Title: Cerebral cortex metabolites in wild-type and neuron-specific Depdc5 knockout mice, fed or fasted for 24 hours

DEPDC5 is part of the GATOR1 complex, which switches off mTORC1 when amino acids such as leucine, arginine and glutamine are scarce. Loss-of-function DEPDC5 mutations cause focal epilepsy, and fasting is known to reduce seizures. Young adult mice with DEPDC5 deleted only in neurons, and their littermate controls, were either fed normally or had food withdrawn for 24 hours with free access to water. Cerebral cortex was then dissected and frozen, and its polar metabolites were profiled by HILIC mass spectrometry.

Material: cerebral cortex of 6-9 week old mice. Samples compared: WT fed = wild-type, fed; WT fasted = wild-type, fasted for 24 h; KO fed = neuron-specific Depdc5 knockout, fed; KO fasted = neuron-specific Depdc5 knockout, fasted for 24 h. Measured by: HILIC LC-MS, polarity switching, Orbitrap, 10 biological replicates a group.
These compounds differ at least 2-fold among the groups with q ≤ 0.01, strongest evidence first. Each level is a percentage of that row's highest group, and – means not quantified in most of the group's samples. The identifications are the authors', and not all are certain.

2-Hydroxybutyric acid: WT fed = 6, WT fasted = 42, KO fed = 6, KO fasted = 100; 3-Hydroxybutyric acid: WT fed = 15, WT fasted = 77, KO fed = 22, KO fasted = 100; 2-Aminobutyric acid: WT fed = 15, WT fasted = 63, KO fed = 14, KO fasted = 100; Tyrosine: WT fed = 100, WT fasted = 54, KO fed = 90, KO fasted = 35; Methionine: WT fed = 100, WT fasted = 61, KO fed = 98, KO fasted = 39; Galactosamine 1-phosphate or Glucosamine 1-phosphate: WT fed = 84, WT fasted = 50, KO fed = 100, KO fasted = 21; Galactosamine or Glucosamine: WT fed = 52, WT fasted = 20, KO fed = 100, KO fasted = 18; Hydroxyphenyllactic acid: WT fed = 100, WT fasted = 58, KO fed = 98, KO fasted = 47; Glutamine: WT fed = 100, WT fasted = 91, KO fed = 68, KO fasted = 46; Kynurenine: WT fed = 64, WT fasted = 100, KO fed = 28, KO fasted = 75; N-Carbamoylaspartic acid: WT fed = 44, WT fasted = 42, KO fed = 100, KO fasted = 80; NG-Monomethyl-L-arginine: WT fed = 100, WT fasted = 60, KO fed = 82, KO fasted = 48; Phosphoenolpyruvic acid: WT fed = 100, WT fasted = 86, KO fed = 76, KO fasted = 46.
Glyceraldehyde 3-phosphate or Dihydroxyacetone phosphate: WT fed = 99, WT fasted = 100, KO fed = 98, KO fasted = 44.

The ketone body 3-hydroxybutyrate, along with 2-hydroxybutyrate and 2-aminobutyrate, is markedly higher in both fasted groups, which is the expected switch to fat-derived fuel. Tyrosine and methionine are lower after fasting in both genotypes, with the lowest levels in fasted knockouts. Because DEPDC5 was removed only in neurons, any genotype effect is diluted by glia and other cortical cells.